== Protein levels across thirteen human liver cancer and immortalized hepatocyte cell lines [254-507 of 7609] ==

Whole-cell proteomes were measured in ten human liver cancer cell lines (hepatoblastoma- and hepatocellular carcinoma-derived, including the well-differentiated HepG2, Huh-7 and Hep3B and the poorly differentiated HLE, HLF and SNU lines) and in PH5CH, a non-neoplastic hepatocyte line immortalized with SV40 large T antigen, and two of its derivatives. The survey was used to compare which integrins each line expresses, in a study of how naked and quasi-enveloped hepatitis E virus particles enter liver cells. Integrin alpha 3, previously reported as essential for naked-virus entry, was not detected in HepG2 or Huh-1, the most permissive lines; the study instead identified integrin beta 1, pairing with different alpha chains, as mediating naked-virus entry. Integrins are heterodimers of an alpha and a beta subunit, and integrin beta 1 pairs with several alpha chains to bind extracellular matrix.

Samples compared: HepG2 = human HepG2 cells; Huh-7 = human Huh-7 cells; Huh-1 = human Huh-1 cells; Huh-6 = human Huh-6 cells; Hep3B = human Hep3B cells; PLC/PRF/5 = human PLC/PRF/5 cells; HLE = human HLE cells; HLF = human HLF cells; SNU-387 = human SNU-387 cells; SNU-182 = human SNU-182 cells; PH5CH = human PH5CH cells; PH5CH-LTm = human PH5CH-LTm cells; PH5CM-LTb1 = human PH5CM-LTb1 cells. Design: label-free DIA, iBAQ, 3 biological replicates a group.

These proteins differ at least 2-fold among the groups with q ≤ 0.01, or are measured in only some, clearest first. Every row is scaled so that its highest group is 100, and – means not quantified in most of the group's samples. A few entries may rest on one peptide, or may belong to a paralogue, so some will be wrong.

gene name	protein id	HepG2	Huh-7	Huh-1	Huh-6	Hep3B	PLC/PRF/5	HLE	HLF	SNU-387	SNU-182	PH5CH	PH5CH-LTm	PH5CM-LTb1
DDX3Y	O15523	79	<1	46	39	<1	<1	<1	<1	<1	100	8	3	<1
SORBS2	O94875	96	–	15	<1	26	<1	2	1	34	6	100	8	91
SRXN1	Q9BYN0	13	9	100	29	2	6	8	7	9	3	6	6	6
SLC25A12	O75746	98	–	44	3	2	86	74	61	87	99	75	90	100
ETS1	P14921	–	–	<1	<1	–	–	64	50	26	9	62	77	100
RB1	P06400	51	100	65	51	5	60	–	3	40	54	65	45	52
HSPB1	P04792	5	6	26	11	27	30	4	8	100	81	46	44	29
SERPINB5	P36952	–	–	–	100	–	<1	<1	<1	21	2	<1	<1	–
ACOT1	Q86TX2	100	16	22	12	17	36	16	17	8	8	7	4	4
CSRP2	Q16527	4	70	5	38	41	27	8	7	<1	100	32	18	13
S100A11	P31949	3	16	33	48	3	100	36	46	32	7	22	24	20
P4HA2	O15460	12	23	4	31	7	5	8	11	100	44	16	17	15
REEP6	Q96HR9	51	64	18	100	25	61	3	3	3	8	7	9	7
IFI16	Q16666	<1	–	<1	<1	–	<1	16	16	100	21	10	17	1
PKP3	Q9Y446	35	7	<1	100	<1	<1	<1	<1	5	1	8	9	12
CGNL1	Q0VF96	27	51	8	100	62	7	12	4	2	32	8	–	<1
UGDH	O60701	55	18	100	14	18	20	3	5	5	5	5	6	6
ITPR3	Q14573	52	5	24	33	46	50	13	10	100	6	16	12	11
BLVRB	P30043	17	6	65	24	15	100	33	35	51	9	11	9	10
CBR1	P16152	9	6	100	8	7	40	20	20	46	24	20	16	19
KRT19	P08727	38	56	33	100	59	20	8	8	5	61	16	10	12
KYNU	Q16719	13	<1	100	–	<1	45	<1	<1	18	–	<1	–	–
SMTN	P53814	3	92	17	10	100	8	48	61	17	8	56	79	44
FLNB	O75369	50	71	90	68	37	2	62	36	80	100	39	34	33
DNMT3A	Q9Y6K1	29	30	6	100	29	5	2	2	1	55	4	<1	2
GLUD1	P00367	100	34	27	15	46	24	8	8	17	12	7	7	7
ALDH4A1	P30038	100	14	22	6	51	23	10	8	5	5	8	6	8
TOM1L2	Q6ZVM7	2	2	2	3	6	2	18	12	21	100	10	9	11
PLCB4	Q15147	<1	–	–	4	<1	<1	100	51	–	2	14	7	9
ALDH1A2	O94788	23	42	100	5	46	50	22	4	2	11	2	<1	<1
DDAH2	O95865	13	39	22	4	100	32	37	34	68	23	30	30	20
CHKA	P35790	51	100	22	34	76	23	10	8	31	4	25	31	40
AXL	P30530	2	–	<1	1	5	4	100	87	59	61	74	77	68
CBR3	O75828	9	7	100	9	7	41	25	28	80	27	30	34	33
ARHGAP29	Q52LW3	5	15	31	17	13	24	76	76	100	23	32	53	44
TMT1B	Q6UX53	13	18	50	6	25	100	<1	2	–	<1	<1	–	–
COTL1	Q14019	17	17	–	20	8	5	85	82	38	100	67	87	80
GPSM1	Q86YR5	–	3	<1	19	15	1	3	2	14	100	69	61	45
ALDH3B1	P43353	9	8	74	5	8	4	2	5	100	14	5	1	2
QPRT	Q15274	100	59	69	48	100	41	37	16	–	24	5	6	2
TAGLN2	P37802	2	10	15	15	21	15	26	14	100	70	50	48	43
DCDC2	Q9UHG0	20	<1	–	27	100	10	6	3	–	–	24	19	49
PRDX4	Q13162	18	25	5	22	10	57	21	18	31	100	10	12	12
GSTM4	Q03013	7	16	100	41	3	76	<1	–	8	–	<1	–	–
L3HYPDH	Q96EM0	12	15	59	3	36	7	17	19	100	78	23	24	14
GPT2	Q8TD30	100	8	8	17	9	13	4	3	1	2	6	9	10
RASA1	P20936	5	3	4	3	4	5	11	9	100	20	7	11	5
CAPG	P40121	8	37	4	19	26	<1	36	18	100	28	51	36	27
PLD3	Q8IV08	8	35	7	7	67	18	7	8	13	100	12	12	8
GGT1	P19440	44	28	20	100	3	46	–	<1	–	2	–	–	–
NHERF1	O14745	52	94	80	38	58	71	12	17	100	6	17	21	22
COL12A1	Q99715	3	2	2	9	4	2	7	4	73	100	7	3	3
CPLX2	Q6PUV4	69	–	100	–	–	–	<1	–	–	–	–	–	–
PALLD	Q8WX93	3	13	26	4	13	4	31	60	55	16	73	61	100
COL5A2	P05997	–	23	<1	<1	16	–	6	<1	14	100	<1	<1	<1
TP53	P04637	<1	8	7	3	<1	2	7	11	–	3	100	92	87
CAVIN2	O95810	16	4	9	–	12	31	10	7	100	6	17	17	28
ADH1C	P00326	<1	<1	100	–	<1	7	<1	–	<1	<1	<1	<1	<1
DPYSL2	Q16555	39	36	5	15	13	<1	100	43	89	22	38	38	46
MET	P08581	23	13	32	3	23	41	57	58	37	7	65	72	100
MICB	Q29980	<1	<1	–	2	–	30	72	71	–	1	94	77	100
GAMT	Q14353	71	100	50	75	55	19	15	22	3	10	11	10	8
ENPP1	P22413	73	100	15	–	27	<1	7	6	7	3	1	–	–
MAP2	P11137	<1	1	100	<1	6	<1	2	15	22	<1	<1	<1	<1
ABR	Q12979	27	2	17	22	27	23	50	88	100	23	61	77	96
PKP2	Q99959	27	22	12	100	20	7	4	6	–	14	16	12	15
TYMS	P04818	5	8	10	14	5	6	25	42	5	4	37	52	100
ZNF185	O15231	<1	<1	–	4	–	<1	<1	<1	7	9	57	68	100
OAS3	Q9Y6K5	25	10	100	16	1	45	47	90	51	–	37	42	48
GATA6	Q92908	6	56	2	100	25	–	–	–	9	12	7	–	7
FHL2	Q14192	12	6	4	58	1	<1	59	100	16	84	64	57	55
CKAP4	Q07065	38	90	7	41	36	54	11	11	100	64	15	18	11
HELZ2	Q9BYK8	61	56	2	5	31	43	14	12	39	34	84	73	100
GSTA2	P09210	–	<1	100	10	–	–	–	–	–	–	–	–	–
ABAT	P80404	100	3	2	5	18	<1	<1	–	<1	3	<1	<1	<1
IGF2BP1	Q9NZI8	100	97	22	74	79	35	30	41	6	60	14	18	20
ST3GAL6	Q9Y274	33	100	6	64	19	14	<1	6	23	22	4	2	2
GBP1	P32455	2	2	16	<1	<1	7	4	14	100	<1	2	7	<1
RABEP1	Q15276	39	56	4	42	79	23	48	50	65	35	100	81	82
PPP1R13L	Q8WUF5	6	7	8	25	39	49	44	42	100	16	59	48	54
PITPNM1	O00562	5	29	1	11	16	15	22	22	100	25	21	6	7
ACBD5	Q5T8D3	8	25	49	7	9	100	19	19	38	5	13	5	7
ATP7B	P35670	59	84	1	24	14	100	16	21	–	<1	3	–	–
ACAA1	P09110	50	76	55	100	37	28	11	11	23	16	5	5	4
IDH1	O75874	85	96	75	50	42	100	7	12	16	14	10	6	6
MLKL	Q8NB16	29	5	100	8	4	78	63	65	22	18	52	51	57
HID1	Q8IV36	29	1	6	–	60	100	–	–	–	57	27	4	16
CRTAP	O75718	20	17	16	31	7	48	40	39	100	56	23	28	31
GCH1	P30793	3	15	19	<1	3	100	–	–	–	–	–	–	–
KRT8	P05787	30	51	48	78	47	34	15	14	9	100	14	9	16
ALDH3A2	P51648	15	21	100	12	18	8	5	8	46	32	7	4	7
CTH	P32929	100	17	40	46	5	87	5	9	16	15	2	7	9
AKT3	Q9Y243	1	2	<1	2	1	–	42	53	78	100	65	62	65
ARSL	P51690	33	100	–	51	–	–	11	16	–	–	1	<1	2
FBXO2	Q9UK22	100	39	1	95	15	29	3	–	–	83	–	–	–
ABCD1	P33897	100	44	1	84	23	27	6	14	97	29	13	10	7
SEMA4G	Q9NTN9	13	18	9	24	13	100	–	–	–	<1	–	–	–
TTYH3	Q9C0H2	22	3	–	12	100	<1	38	45	24	20	52	69	28
DUSP23	Q9BVJ7	2	–	100	–	34	14	20	–	72	65	35	41	50
CASP9	P55211	7	32	18	41	15	100	18	25	4	15	7	<1	<1
NEXN	Q0ZGT2	2	24	8	23	6	3	100	56	64	63	36	37	27
CBS	P35520	14	17	26	62	100	52	5	10	<1	12	14	7	9
TAP1	Q03518	27	4	22	2	3	31	22	34	100	3	28	29	30
TSPAN31	Q12999	9	100	53	98	96	72	3	6	30	85	28	21	26
ARPC1A	Q92747	25	46	21	37	36	6	24	26	100	62	34	48	44
GPC1	P35052	10	<1	43	24	12	3	10	12	100	44	23	8	8
PLOD2	O00469	18	44	4	10	16	<1	41	32	100	21	98	89	77
OGA	O60502	22	15	48	42	6	31	90	91	100	64	71	73	68
NAV1	Q8NEY1	3	7	4	6	2	2	20	49	100	65	30	64	34
ZCCHC3	Q9NUD5	100	32	12	20	33	1	11	21	7	16	9	4	6
SERPINB9	P50453	17	31	24	23	34	34	–	–	100	1	36	6	7
TGFB2	P61812	–	4	6	4	15	–	13	13	90	100	94	50	75
ACSL5	Q9ULC5	100	<1	19	19	2	31	<1	1	58	–	1	<1	<1
RND3	P61587	<1	36	8	7	53	–	–	<1	21	93	100	44	29
LIPC	P11150	17	40	60	–	19	100	–	<1	–	–	2	–	–
STUB1	Q9UNE7	32	26	82	16	20	47	51	60	100	6	63	65	50
EPPK1	P58107	51	67	34	100	25	–	4	4	1	69	17	3	5
FAM169A	Q9Y6X4	100	40	23	9	20	40	13	13	–	20	5	4	7
DNMBP	Q6XZF7	8	17	10	25	5	22	100	73	52	15	39	56	44
CAT	P04040	85	36	77	15	100	76	29	24	25	16	8	7	7
PYCARD	Q9ULZ3	17	<1	28	–	11	–	–	–	100	–	27	28	10
AFAP1	Q8N556	50	1	–	–	1	<1	13	100	2	5	13	11	13
CAVIN3	Q969G5	–	–	<1	–	–	–	58	52	100	–	<1	–	–
C11orf54	Q9H0W9	30	33	23	10	20	100	13	12	8	16	4	4	6
TPM1	P09493	3	3	2	6	7	3	17	11	32	100	35	30	29
MYL9	P24844	3	4	1	12	<1	8	22	100	18	7	42	25	7
MAP1A	P78559	–	7	–	28	<1	<1	4	11	1	100	2	1	<1
ANKRD1	Q15327	<1	3	–	17	2	–	–	–	–	100	17	10	30
PRCP	P42785	79	47	5	36	13	100	39	43	34	45	21	24	21
PTK7	Q13308	100	–	–	70	37	3	–	–	<1	23	65	48	41
ADA	P00813	8	4	13	9	5	19	100	96	4	28	18	22	23
LIN28B	Q6ZN17	10	100	13	–	13	43	15	20	–	2	–	–	–
HNF1A	P20823	96	100	100	88	75	60	20	18	–	3	6	–	–
DHRS1	Q96LJ7	100	33	38	46	3	42	23	27	30	25	19	10	16
CA2	P00918	–	59	30	<1	4	100	–	<1	<1	–	<1	<1	–
UGT2A3	Q6UWM9	50	<1	100	–	7	3	–	–	–	–	–	–	–
DTNA	Q9Y4J8	78	100	63	17	58	2	3	3	43	5	9	3	3
FARP1	Q9Y4F1	100	19	<1	42	57	7	5	15	27	25	9	6	6
ACSS3	Q9H6R3	100	20	2	9	41	23	1	<1	8	12	–	–	–
PFKM	P08237	5	85	33	37	12	100	44	61	24	72	60	47	49
SLC2A8	Q9NY64	16	16	–	100	9	–	<1	<1	–	2	1	–	–
FKBP9	O95302	15	20	8	19	30	52	22	24	100	81	27	24	21
DPP3	Q9NY33	18	89	10	9	67	35	12	13	100	17	18	19	19
C15orf39	Q6ZRI6	86	58	92	100	83	8	1	1	61	47	21	25	23
SPRY4	Q9C004	100	21	<1	14	2	9	2	–	17	34	12	7	8
PDLIM7	Q9NR12	12	26	4	14	14	7	26	43	33	100	26	20	21
PIR	O00625	12	36	11	28	6	100	19	25	33	18	20	17	21
PSME1	Q06323	98	38	52	9	25	21	28	29	100	6	40	59	56
PGM1	P36871	30	27	48	40	10	90	25	26	100	29	10	12	9
PDZK1	Q5T2W1	20	40	100	35	91	35	–	<1	<1	–	–	–	–
P3H3	Q8IVL6	34	3	–	100	2	<1	<1	–	5	58	18	12	3
KDELR3	O43731	50	75	2	65	24	61	2	2	100	27	15	–	9
FRMD4A	Q9P2Q2	–	–	–	–	–	40	59	69	100	1	33	18	11
MPG	P29372	88	60	100	65	37	43	95	91	94	7	71	90	93
ALDH1A3	P47895	80	6	7	20	15	17	2	3	5	100	6	–	<1
SQSTM1	Q13501	7	16	100	35	13	76	9	12	23	9	9	17	17
ALDH2	P05091	56	60	91	27	50	100	13	5	15	10	4	3	3
LRRC58	Q96CX6	<1	–	–	<1	<1	–	5	<1	2	42	33	42	100
HTRA1	Q92743	<1	<1	<1	–	<1	<1	–	–	100	30	4	10	1
SHROOM2	Q13796	29	100	3	9	47	4	2	1	–	39	34	14	11
HKDC1	Q2TB90	34	<1	56	15	16	100	38	21	<1	–	1	<1	1
MYH11	P35749	7	25	16	31	2	22	21	52	100	37	34	33	31
OPTN	Q96CV9	3	19	12	8	13	23	26	26	100	14	32	23	27
NDC80	O14777	5	37	46	36	35	30	84	94	76	49	63	73	100
MDP1	Q86V88	65	100	6	17	33	7	65	77	68	40	28	26	28
TRIM16	O95361	2	2	100	7	<1	–	32	81	77	47	19	11	8
SLC39A14	Q15043	55	100	19	17	38	31	35	23	10	4	15	15	15
UGP2	Q16851	31	40	13	100	35	75	12	12	20	60	11	13	10
FAM83G	A6ND36	21	9	45	35	41	7	2	6	2	100	19	7	15
STXBP2	Q15833	60	55	35	73	67	53	–	7	94	100	77	64	80
FHOD1	Q9Y613	25	6	<1	24	2	5	40	100	59	13	27	27	31
AGRN	O00468	42	21	5	100	24	27	10	12	11	48	12	7	12
ASMTL	O95671	33	24	3	20	4	100	19	19	67	14	13	18	12
TMEM120A	Q9BXJ8	70	6	53	100	34	73	10	10	63	14	16	2	1
SH3PXD2B	A1X283	11	25	3	74	11	14	36	24	2	100	40	23	24
BHMT2	Q9H2M3	16	16	100	6	–	3	–	<1	2	–	<1	<1	2
ERAP2	Q6P179	5	–	–	3	<1	4	7	13	100	<1	10	17	14
ADGRG6	Q86SQ4	18	100	6	5	14	6	3	3	2	3	4	4	4
ANLN	Q9NQW6	7	31	24	51	58	21	66	59	58	21	100	99	74
SPTBN2	O15020	7	100	66	7	100	5	2	4	2	70	9	3	4
PARP4	Q9UKK3	19	7	20	19	3	60	53	53	100	18	23	21	18
TJP2	Q9UDY2	74	93	31	72	100	21	18	15	31	8	44	49	49
CRKL	P46109	15	32	9	15	31	11	10	12	13	100	13	10	9
CTSL	P07711	40	23	77	100	3	97	37	25	49	47	14	22	14
IL1RAP	Q9NPH3	23	100	4	–	71	5	<1	<1	90	75	9	5	6
ALDH6A1	Q02252	100	24	23	43	22	14	4	5	36	15	11	12	10
IL18	Q14116	1	25	52	5	5	37	100	23	6	72	5	6	10
STXBP1	P61764	12	59	9	17	3	100	68	76	61	87	86	47	55
CTSH	P09668	100	7	5	29	5	1	–	–	–	15	–	–	–
UBE2S	Q16763	4	51	32	67	32	32	67	88	27	43	78	100	76
SLC44A2	Q8IWA5	5	6	–	–	–	2	5	5	46	26	84	96	100
SMS	P52788	9	16	9	11	10	22	40	40	25	100	11	11	10
ACOT9	Q9Y305	21	13	10	17	13	69	31	32	53	100	35	32	41
IL18R1	Q13478	14	–	58	23	–	2	–	–	100	15	56	97	89
MAOA	P21397	52	30	86	–	40	100	1	2	–	–	3	3	–
TRIM25	Q14258	80	22	97	41	36	82	92	86	100	9	44	52	60
MCRIP2	Q9BUT9	89	40	100	86	32	90	5	7	–	2	48	25	30
FMN2	Q9NZ56	–	–	–	–	–	<1	35	25	<1	11	58	87	100
TOR4A	Q9NXH8	60	100	–	8	81	48	35	34	2	79	75	76	83
MARCKSL1	P49006	44	100	52	32	67	17	3	<1	4	45	35	26	18
GAA	P10253	100	42	26	7	22	14	8	8	19	23	19	16	15
COL6A1	P12109	2	5	3	4	3	2	14	14	100	48	16	16	9
PPP1R3D	O95685	4	8	34	46	<1	100	37	27	–	99	83	61	59
CRYBG1	Q9Y4K1	33	26	5	5	38	–	99	100	68	–	7	6	1
SORD	Q00796	59	21	100	15	41	15	9	8	11	6	16	25	24
SLC17A5	Q9NRA2	14	41	15	22	34	100	5	6	24	17	1	<1	3
SPARC	P09486	<1	1	–	8	–	–	12	12	37	100	10	3	5
TAP2	Q03519	32	2	23	2	2	44	26	42	100	3	27	38	27
NCAM1	P13591	<1	3	67	32	2	2	3	3	10	100	3	5	2
FAH	P16930	79	17	50	25	26	30	8	8	100	19	12	12	10
CYP27A1	Q02318	100	18	27	38	36	12	3	4	11	–	–	–	–
TES	Q9UGI8	14	64	11	36	100	14	8	8	99	69	54	48	56
SERPINB6	P35237	21	11	35	8	36	57	36	37	100	40	30	30	28
KRT18	P05783	19	41	47	52	36	33	15	14	9	100	15	11	21
MGST3	O14880	33	19	76	60	30	100	7	33	23	24	9	<1	<1
TRIM71	Q2Q1W2	81	100	14	95	37	38	–	<1	–	–	–	–	–
D2HGDH	Q8N465	100	6	5	53	23	4	9	15	7	17	8	1	4
PRSS23	O95084	–	4	4	78	4	2	100	72	29	25	17	41	31
ARHGAP18	Q8N392	62	51	4	8	59	4	15	30	100	13	60	68	83
DPYSL3	Q14195	6	6	3	48	2	2	14	16	100	17	16	18	12
CD9	P21926	2	10	17	20	–	1	63	–	100	17	23	49	53
ATG12	O94817	94	83	94	97	99	100	89	92	8	90	4	–	3
COL1A2	P08123	<1	2	<1	2	<1	<1	8	2	27	100	<1	1	<1
EPHA2	P29317	20	85	9	28	27	13	57	62	59	61	59	69	100
ARID1A	O14497	67	82	5	95	76	53	88	100	45	59	54	38	41
B4GAT1	O43505	46	100	22	16	80	13	17	16	74	9	13	13	16
FDXR	P22570	100	4	6	44	7	8	9	8	10	4	7	6	7
MRC2	Q9UBG0	–	–	2	7	–	3	8	6	<1	100	21	7	6
SH3BGRL3	Q9H299	3	7	6	10	11	7	19	18	100	21	28	21	14
QSOX1	O00391	12	13	9	5	17	4	18	17	100	29	27	58	50
PLEC	Q15149	13	19	19	22	17	11	61	58	100	52	37	39	40
MVD	P53602	25	100	23	28	30	23	18	18	11	12	19	11	11
HNF4A	P41235	100	53	52	59	56	28	–	–	–	–	<1	–	–
ZNF579	Q8NAF0	37	38	30	79	71	44	52	78	<1	100	61	65	39
CPD	O75976	20	47	17	17	42	100	7	7	5	23	13	17	24
ARID4A	P29374	14	47	12	21	19	8	5	5	69	100	19	13	18
G6PD	P11413	6	3	100	4	5	10	3	8	62	6	7	6	6
GOLM1	Q8NBJ4	–	23	2	100	–	22	12	28	86	47	56	75	50
STK39	Q9UEW8	98	12	27	6	31	3	22	30	88	100	17	14	10
ACY1	Q03154	100	38	69	34	27	32	13	14	14	27	5	5	5
ABCG2	Q9UNQ0	1	2	–	100	2	38	–	–	1	–	–	–	–
SERPINH1	P50454	21	15	5	32	15	8	9	14	27	100	13	8	7
HDHD3	Q9BSH5	68	34	98	100	71	83	7	6	16	25	15	6	10
AK3	Q9UIJ7	100	31	11	37	83	9	9	9	43	21	9	7	8
BCAR3	O75815	4	5	13	8	1	–	15	8	100	4	60	52	57
CD59	P13987	9	4	7	10	21	4	100	71	84	23	32	44	43
DNPH1	O43598	42	24	100	44	48	90	31	32	20	44	21	6	5
PREP	P48147	48	65	44	26	100	31	32	36	52	35	16	12	8
RAI14	Q9P0K7	9	15	13	14	11	3	16	17	29	100	18	16	17
TUFT1	Q9NNX1	3	6	11	31	16	5	49	48	77	100	49	41	58
ENC1	O14682	5	10	–	47	5	–	6	5	2	100	7	–	1
IRS2	Q9Y4H2	–	6	–	2	17	19	4	6	14	100	39	39	35
MYO1D	O94832	27	26	11	27	19	100	8	15	2	48	3	22	32
ARHGEF18	Q6ZSZ5	16	30	11	29	57	4	42	52	15	50	76	82	100